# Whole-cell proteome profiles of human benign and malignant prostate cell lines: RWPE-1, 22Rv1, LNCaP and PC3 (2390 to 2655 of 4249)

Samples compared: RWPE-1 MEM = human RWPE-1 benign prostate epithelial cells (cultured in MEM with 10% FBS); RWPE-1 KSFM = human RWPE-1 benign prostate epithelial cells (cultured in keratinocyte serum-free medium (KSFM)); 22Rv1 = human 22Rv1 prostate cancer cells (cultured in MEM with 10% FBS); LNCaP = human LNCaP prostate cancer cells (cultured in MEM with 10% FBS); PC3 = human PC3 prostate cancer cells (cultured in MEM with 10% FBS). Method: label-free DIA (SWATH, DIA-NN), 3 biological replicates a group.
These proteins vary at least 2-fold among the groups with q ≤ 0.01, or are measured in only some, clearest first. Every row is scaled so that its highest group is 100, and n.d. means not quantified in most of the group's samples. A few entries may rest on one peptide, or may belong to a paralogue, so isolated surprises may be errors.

gene name,name,RWPE-1 MEM,RWPE-1 KSFM,22Rv1,LNCaP,PC3
MRPL34,Large ribosomal subunit protein bL34m,35,57,66,100,32
TLE3,Transducin-like enhancer protein 3,82,53,92,100,46
SCLY,Selenocysteine lyase,47,50,57,100,40
RTCA,RNA 3'-terminal phosphate cyclase,48,44,54,100,75
ZC3HAV1L,Zinc finger CCCH-type antiviral protein 1-like,21,n.d.,74,81,100
MRPL35,Large ribosomal subunit protein bL35m,53,74,72,100,41
LEO1,RNA polymerase-associated protein LEO1,85,70,82,100,41
EPB41,Protein 4.1,44,51,86,100,62
CPTP,Ceramide-1-phosphate transfer protein,45,33,39,62,100
EFEMP1,EGF-containing fibulin-like extracellular matrix protein 1,33,100,n.d.,n.d.,n.d.
CTDSPL,CTD small phosphatase-like protein,n.d.,25,100,32,n.d.
FAR1,Fatty acyl-CoA reductase 1,38,46,52,51,100
BACC1,BPTF-associated chromatin complex component 1,100,77,40,23,58
FABP5,Fatty acid-binding protein 5,42,57,37,n.d.,100
UBTF,Nucleolar transcription factor 1,91,100,56,38,50
PFKFB3,"6-phosphofructo-2-kinase/fructose-2,6-bisphosphatase 3",100,29,85,71,72
USP7,Ubiquitin carboxyl-terminal hydrolase 7,60,66,75,100,46
HSDL2,Hydroxysteroid dehydrogenase-like protein 2,67,72,71,100,44
TTC9C,Tetratricopeptide repeat protein 9C,39,31,48,65,100
GMPR2,GMP reductase 2,96,100,58,58,42
MRPL43,Large ribosomal subunit protein mL43,61,71,86,100,40
ENPP4,Bis(5'-adenosyl)-triphosphatase ENPP4,60,32,84,100,97
DNTTIP2,Deoxynucleotidyltransferase terminal-interacting protein 2,100,91,39,38,73
AMFR,E3 ubiquitin-protein ligase AMFR,38,28,100,57,54
PRORP,Mitochondrial ribonuclease P catalytic subunit,81,100,44,82,57
PLOD3,Multifunctional procollagen lysine hydroxylase and glycosyltransferase LH3,53,48,100,59,74
ILKAP,Integrin-linked kinase-associated serine/threonine phosphatase 2C,63,57,67,100,39
MYO5A,Unconventional myosin-Va,38,29,41,40,100
CIT,Citron Rho-interacting kinase,42,68,68,37,100
MRPL27,Large ribosomal subunit protein bL27m,55,67,90,100,44
SECTM1,Secreted and transmembrane protein 1,60,26,43,n.d.,100
UBR4,E3 ubiquitin-protein ligase UBR4,74,88,100,42,77
TMCC3,Transmembrane and coiled-coil domain protein 3,31,n.d.,26,n.d.,100
MGST2,Microsomal glutathione S-transferase 2,66,57,38,100,45
PPCDC,Phosphopantothenoylcysteine decarboxylase,64,64,100,99,36
MCM2,DNA replication licensing factor MCM2,91,72,100,86,45
OSBPL3,Oxysterol-binding protein-related protein 3,82,100,40,39,70
KIF21A,Kinesin-like protein KIF21A,42,43,100,76,59
FYCO1,FYVE and coiled-coil domain-containing protein 1,45,43,42,57,100
TBC1D1,TBC1 domain family member 1,77,99,23,100,83
RFK,Riboflavin kinase,62,45,64,100,33
MOB2,MOB kinase activator 2,94,100,42,40,66
HEATR1,HEAT repeat-containing protein 1,78,100,41,52,52
TRIM36,E3 ubiquitin-protein ligase TRIM36,n.d.,n.d.,100,33,n.d.
RBM22,Pre-mRNA-splicing factor RBM22,100,96,67,51,45
PHPT1,14 kDa phosphohistidine phosphatase,89,93,76,100,40
NCAPD3,Condensin-2 complex subunit D3,37,44,100,42,49
TNK1,Non-receptor tyrosine-protein kinase TNK1,67,46,100,31,81
SLC5A3,Sodium/myo-inositol cotransporter,n.d.,n.d.,34,38,100
ANXA4,Annexin A4,100,98,64,36,61
LEMD3,Inner nuclear membrane protein Man1,92,75,100,60,43
GALM,Galactose mutarotase,n.d.,n.d.,30,n.d.,100
ATM,Serine-protein kinase ATM,60,90,68,35,100
HADHB,"Trifunctional enzyme subunit beta, mitochondrial",92,100,48,59,49
CHMP2A,Charged multivesicular body protein 2a,55,43,100,86,81
ASF1B,Histone chaperone ASF1B,59,31,100,39,63
RBM19,Probable RNA-binding protein 19,100,99,49,41,72
MRPL15,Large ribosomal subunit protein uL15m,57,75,100,89,38
ARPC5,Actin-related protein 2/3 complex subunit 5,65,53,69,39,100
IFNGR1,Interferon gamma receptor 1,100,91,28,21,50
DTD2,D-aminoacyl-tRNA deacylase 2,25,n.d.,28,100,72
ATRAID,All-trans retinoic acid-induced differentiation factor,40,36,68,100,59
TAGLN2,Transgelin-2,73,64,62,40,100
FN1,Fibronectin,n.d.,n.d.,38,37,100
EXOC4,Exocyst complex component 4,63,55,60,41,100
AP1B1,AP-1 complex subunit beta-1,52,48,100,84,81
EXOSC3,Exosome complex component RRP40,94,100,67,67,41
MINDY3,Ubiquitin carboxyl-terminal hydrolase MINDY-3,35,48,48,63,100
DNAJA1,DnaJ homolog subfamily A member 1,98,48,100,73,95
REEP5,Receptor expression-enhancing protein 5,100,84,40,50,49
HCCS,Holocytochrome c-type synthase,44,40,60,100,79
PRDX5,"Peroxiredoxin-5, mitochondrial",96,100,42,69,84
TEX2,Testis-expressed protein 2,72,99,36,55,100
UBE2L3,Ubiquitin-conjugating enzyme E2 L3,50,48,74,100,79
HSPA13,Heat shock 70 kDa protein 13,43,39,80,56,100
ISCA1,"Iron-sulfur cluster assembly 1 homolog, mitochondrial",77,86,75,100,43
ATIC,Bifunctional purine biosynthesis protein ATIC,60,77,65,100,48
FOXP1,Forkhead box protein P1,38,24,34,52,100
AIMP1,Aminoacyl tRNA synthase complex-interacting multifunctional protein 1,86,100,75,62,39
COX20,"Cytochrome c oxidase assembly protein COX20, mitochondrial",49,42,100,59,77
FZD6,Frizzled-6,100,88,53,38,90
ARHGAP1,Rho GTPase-activating protein 1,66,49,94,67,100
KIF20A,Kinesin-like protein KIF20A,57,100,32,33,56
RCN1,Reticulocalbin-1,65,72,42,100,84
MOCOS,Molybdenum cofactor sulfurase,47,63,37,100,39
ARK2N,Protein ARK2N,32,32,100,65,40
GPATCH8,G patch domain-containing protein 8,98,100,67,41,70
NDUFV1,"NADH dehydrogenase [ubiquinone] flavoprotein 1, mitochondrial",51,48,72,100,62
APH1A,Gamma-secretase subunit APH-1A,71,38,100,62,60
MAP3K20,Mitogen-activated protein kinase kinase kinase 20,86,100,29,36,56
POMK,Protein O-mannose kinase,n.d.,19,100,66,52
SPRYD3,SPRY domain-containing protein 3,52,44,28,59,100
MORC2,ATPase MORC2,54,62,98,100,42
PCCA,"Propionyl-CoA carboxylase alpha chain, mitochondrial",77,100,45,46,44
CKS1B,Cyclin-dependent kinases regulatory subunit 1,38,47,100,38,62
FBLIM1,Filamin-binding LIM protein 1,100,64,29,38,79
GALNT2,Polypeptide N-acetylgalactosaminyltransferase 2,64,58,40,77,100
MRPL18,Large ribosomal subunit protein uL18m,52,66,90,100,47
TUBB,Tubulin beta chain,45,50,65,81,100
POLR1G,DNA-directed RNA polymerase I subunit RPA34,78,100,62,51,43
CPD,Carboxypeptidase D,57,44,80,100,66
MACROD1,ADP-ribose glycohydrolase MACROD1,52,81,86,42,100
PTAR1,Protein prenyltransferase alpha subunit repeat-containing protein 1,89,73,52,100,34
MIA3,Transport and Golgi organization protein 1 homolog,50,47,95,100,97
SCFD2,Sec1 family domain-containing protein 2,41,50,57,38,100
XRCC6,X-ray repair cross-complementing protein 6,64,72,95,100,47
ELF3,ETS-related transcription factor Elf-3,100,35,26,83,n.d.
TIMM17B,Mitochondrial import inner membrane translocase subunit Tim17-B,40,34,n.d.,100,61
MTCL2,Microtubule cross-linking factor 2,33,50,100,58,96
KHDRBS3,"KH domain-containing, RNA-binding, signal transduction-associated protein 3",n.d.,12,n.d.,n.d.,100
DESI1,Desumoylating isopeptidase 1,34,32,99,100,46
SRPRB,Signal recognition particle receptor subunit beta,45,50,100,89,75
WWC1,Protein KIBRA,75,50,38,100,n.d.
OLA1,Obg-like ATPase 1,97,100,45,98,98
TMEM38B,Trimeric intracellular cation channel type B,73,73,100,65,36
PLD3,5'-3' exonuclease PLD3,100,50,41,45,71
BCLAF1,Bcl-2-associated transcription factor 1,93,100,69,86,47
ADH5,Alcohol dehydrogenase class-3,83,100,49,72,72
NCDN,Neurochondrin,43,44,54,50,100
PCCB,"Propionyl-CoA carboxylase beta chain, mitochondrial",86,100,72,69,47
TFB1M,"Dimethyladenosine transferase 1, mitochondrial",49,61,45,77,100
ECE1,Endothelin-converting enzyme 1,87,44,40,47,100
WDR12,Ribosome biogenesis protein WDR12,65,100,52,90,48
RIOX1,Ribosomal oxygenase 1,39,49,40,n.d.,100
H1-2,Histone H1.2,82,100,38,50,32
MCL1,Induced myeloid leukemia cell differentiation protein Mcl-1,100,77,74,37,68
NLRX1,NLR family member X1,41,55,66,81,100
SRGAP3,SLIT-ROBO Rho GTPase-activating protein 3,24,n.d.,23,22,100
VPS35L,VPS35 endosomal protein-sorting factor-like,48,55,29,100,56
NCL,Nucleolin,71,100,69,74,44
PLPBP,Pyridoxal phosphate homeostasis protein,55,64,100,44,74
GTPBP2,GTP-binding protein 2,73,100,62,30,66
MMP14,Matrix metalloproteinase-14,100,100,n.d.,25,33
NCAPD2,Condensin complex subunit 1,44,78,100,56,52
SNTB2,Beta-2-syntrophin,55,63,38,90,100
TECPR2,Tectonin beta-propeller repeat-containing protein 2,51,58,n.d.,24,100
ZNF326,DBIRD complex subunit ZNF326,34,39,100,64,58
TRIP12,E3 ubiquitin-protein ligase TRIP12,100,74,48,46,89
CCDC93,Coiled-coil domain-containing protein 93,84,75,42,65,100
SLC43A1,Large neutral amino acids transporter small subunit 3,n.d.,n.d.,22,100,37
CLYBL,"Citramalyl-CoA lyase, mitochondrial",33,44,100,43,n.d.
TMSB4X,Thymosin beta-4,21,n.d.,n.d.,n.d.,100
CUL5,Cullin-5,47,54,83,100,88
DNAJB11,DnaJ homolog subfamily B member 11,47,66,100,51,73
SORL1,Sortilin-related receptor,54,60,35,50,100
ATP6V1G1,V-type proton ATPase subunit G 1,59,39,96,100,87
MYH10,Myosin-10,66,79,52,100,48
CHMP7,Charged multivesicular body protein 7,35,41,63,56,100
DLST,"Dihydrolipoyllysine-residue succinyltransferase component of 2-oxoglutarate dehydrogenase complex, mitochondrial",92,100,77,92,50
RDH13,Retinol dehydrogenase 13,51,56,68,100,42
ATP6V1H,V-type proton ATPase subunit H,58,46,93,100,54
SBNO1,Protein strawberry notch homolog 1,73,61,100,91,47
QARS1,Glutamine--tRNA ligase,44,43,73,56,100
SH3D19,SH3 domain-containing protein 19,41,33,46,50,100
RPS27L,Ribosomal protein eS27-like,44,47,47,100,38
ANKRD28,Serine/threonine-protein phosphatase 6 regulatory ankyrin repeat subunit A,42,42,100,68,71
GCDH,"Glutaryl-CoA dehydrogenase, mitochondrial",45,63,53,100,45
HIP1R,Huntingtin-interacting protein 1-related protein,100,55,42,53,60
MRPL51,Large ribosomal subunit protein mL51,56,65,86,100,42
IRF3,Interferon regulatory factor 3,54,56,74,40,100
MRI1,Methylthioribose-1-phosphate isomerase,70,84,100,43,81
RAB34,Ras-related protein Rab-34,84,100,30,n.d.,92
MAT2B,Methionine adenosyltransferase 2 subunit beta,100,97,46,61,42
SMN1,Survival motor neuron protein,100,92,52,70,42
ACYP2,Acylphosphatase-2,100,88,43,67,36
WRNIP1,ATPase WRNIP1,64,82,100,90,49
SLC20A1,Sodium-dependent phosphate transporter 1,23,n.d.,n.d.,n.d.,100
SLC39A14,Metal cation symporter ZIP14,30,32,100,89,76
CSDE1,Cold shock domain-containing protein E1,71,50,79,100,96
NFIX,Nuclear factor 1 X-type,42,45,85,100,66
STAM,Signal transducing adapter molecule 1,100,97,46,65,59
NFKB1,Nuclear factor NF-kappa-B p105 subunit,97,100,46,87,79
HERC4,Probable E3 ubiquitin-protein ligase HERC4,100,100,46,50,83
OXA1L,Mitochondrial inner membrane protein OXA1L,65,74,79,100,40
WDR36,WD repeat-containing protein 36,83,100,41,60,72
DDHD2,Triacylglycerol hydrolase DDHD2,37,44,100,69,65
LRRC14,Leucine-rich repeat-containing protein 14,54,52,68,35,100
ESRP2,Epithelial splicing regulatory protein 2,81,69,54,100,41
FUNDC2,FUN14 domain-containing protein 2,99,89,40,100,74
FBXO21,F-box only protein 21,48,48,57,36,100
CEMIP2,Cell surface hyaluronidase CEMIP2,100,32,41,73,78
AR,Androgen receptor,n.d.,32,59,100,n.d.
BMI1/PCGF2,Polycomb complex protein BMI-1,30,n.d.,100,76,90
TRAPPC1,Trafficking protein particle complex subunit 1,49,42,100,65,77
PRDX6,Peroxiredoxin-6,49,55,48,62,100
CNOT7,CCR4-NOT transcription complex subunit 7,42,44,100,57,42
UGCG,Ceramide glucosyltransferase,100,24,n.d.,n.d.,55
RAB6B,Ras-related protein Rab-6B,n.d.,n.d.,59,100,33
RBM26,RNA-binding protein 26,88,96,100,50,56
NRBP2,Nuclear receptor-binding protein 2,24,35,100,n.d.,74
PTER,N-acetyltaurine hydrolase,71,89,54,44,100
PSMG3,Proteasome assembly chaperone 3,39,48,100,66,60
TRAF2,TNF receptor-associated factor 2,100,88,43,37,35
ESD,S-formylglutathione hydrolase,70,93,52,100,47
POLE2,DNA polymerase epsilon subunit 2,42,45,100,24,54
RPS6KA5,Ribosomal protein S6 kinase alpha-5,46,56,46,100,72
PTGR3,Prostaglandin reductase 3,36,45,80,100,54
MPLKIP,M-phase-specific PLK1-interacting protein,84,78,77,100,27
PREP,Prolyl endopeptidase,89,100,49,54,53
TRIM24,Transcription intermediary factor 1-alpha,33,30,100,72,59
LARP4,La-related protein 4,55,46,96,100,91
HEMK2,Methyltransferase HEMK2,37,36,66,71,100
FER,Tyrosine-protein kinase Fer,100,100,63,35,53
EXOC3,Exocyst complex component 3,78,68,61,42,100
MLPH,Melanophilin,19,n.d.,80,38,100
DDR1,Epithelial discoidin domain-containing receptor 1,100,64,55,n.d.,32
USP19,Ubiquitin carboxyl-terminal hydrolase 19,43,46,74,53,100
XAB2,Pre-mRNA-splicing factor SYF1,100,94,95,82,49
AP5M1,AP-5 complex subunit mu-1,43,44,60,29,100
BAX,Apoptosis regulator BAX,100,93,83,78,46
STEAP3,Metalloreductase STEAP3,39,38,35,43,100
NNT,"NAD(P) transhydrogenase, mitochondrial",88,100,65,n.d.,47
CHTF8,Chromosome transmission fidelity protein 8 homolog,29,37,100,86,31
ATP5F1B,"ATP synthase F(1) complex subunit beta, mitochondrial",63,72,88,100,49
SDHD,"Succinate dehydrogenase [ubiquinone] cytochrome b small subunit, mitochondrial",94,100,98,86,44
DPP9,Dipeptidyl peptidase 9,46,47,51,47,100
RPRD1B,Regulation of nuclear pre-mRNA domain-containing protein 1B,96,100,49,53,50
LMNB1,Lamin-B1,90,100,96,49,46
PCM1,Pericentriolar material 1 protein,50,34,100,65,90
SMIM26,Small integral membrane protein 26,n.d.,n.d.,23,100,30
WDR76,WD repeat-containing protein 76,84,75,100,34,84
ITGB5,Integrin beta-5,27,n.d.,100,75,49
LYRM2,LYR motif-containing protein 2,100,82,77,63,27
VMA12,Vacuolar ATPase assembly protein VMA12,49,34,60,100,88
PSMD10,26S proteasome non-ATPase regulatory subunit 10,45,41,66,100,91
PANK3,Pantothenate kinase 3,68,41,100,91,41
DYNC2H1,Cytoplasmic dynein 2 heavy chain 1,49,42,100,29,96
FUS,RNA-binding protein FUS,93,100,59,44,67
VCPIP1,Deubiquitinating protein VCPIP1,78,74,66,41,100
FPGS,"Folylpolyglutamate synthase, mitochondrial",75,76,30,100,83
LRRC47,Leucine-rich repeat-containing protein 47,51,58,67,49,100
MCM5,DNA replication licensing factor MCM5,91,78,100,99,49
RAP1B,Ras-related protein Rap-1b,100,93,44,39,82
MRPS27,Small ribosomal subunit protein mS27,69,93,95,100,49
SRXN1,Sulfiredoxin-1,76,69,39,100,55
ATP2C1,Calcium-transporting ATPase type 2C member 1,53,52,100,89,44
S100A4,Protein S100-A4,33,36,n.d.,n.d.,100
NUDT16,U8 snoRNA-decapping enzyme,55,48,100,97,39
KIF1A,Kinesin-like protein KIF1A,57,43,100,58,79
PDE4DIP,Myomegalin,36,48,100,43,50
METAP2,Methionine aminopeptidase 2,77,74,64,43,100
CRYM,Ketimine reductase mu-crystallin,n.d.,n.d.,100,27,n.d.
SMC2,Structural maintenance of chromosomes protein 2,61,90,100,65,47
TAF9B,Transcription initiation factor TFIID subunit 9B,41,34,100,59,66
GPSM1,G-protein-signaling modulator 1,35,22,100,65,85
BLOC1S3,Biogenesis of lysosome-related organelles complex 1 subunit 3,57,36,87,53,100
AMPD2,AMP deaminase 2,49,62,47,100,82
ZNF384,Zinc finger protein 384,100,96,26,n.d.,48
TM9SF4,Transmembrane 9 superfamily member 4,96,100,43,72,75
PGAM5,"Serine/threonine-protein phosphatase PGAM5, mitochondrial",52,64,100,84,43
DNAAF5,Dynein axonemal assembly factor 5,48,55,48,68,100
ECSIT,"Evolutionarily conserved signaling intermediate in Toll pathway, mitochondrial",40,48,100,88,58
GNAS,Guanine nucleotide-binding protein G(s) subunit alpha isoforms XLas,100,90,79,49,93
NMD3,60S ribosomal export protein NMD3,62,55,42,48,100
TANC2,Protein TANC2,16,24,n.d.,20,100
SLC25A22,Mitochondrial glutamate carrier 1,48,57,100,98,85
CAMSAP2,Calmodulin-regulated spectrin-associated protein 2,87,92,50,42,100
SLMAP,Sarcolemmal membrane-associated protein,52,45,100,56,73
OGDHL,"2-oxoglutarate dehydrogenase-like, mitochondrial",82,100,37,50,n.d.
RCN2,Reticulocalbin-2,41,43,63,100,42
MAGOHB,Protein mago nashi homolog 2,65,70,100,74,42
VPS50,Syndetin,51,58,78,43,100
USP4,Ubiquitin carboxyl-terminal hydrolase 4,49,47,70,44,100
PNPLA2,Patatin-like phospholipase domain-containing protein 2,57,37,48,100,59
COA6,Cytochrome c oxidase assembly factor 6 homolog,51,70,98,100,32
KPNA1,Importin subunit alpha-5,69,75,48,35,100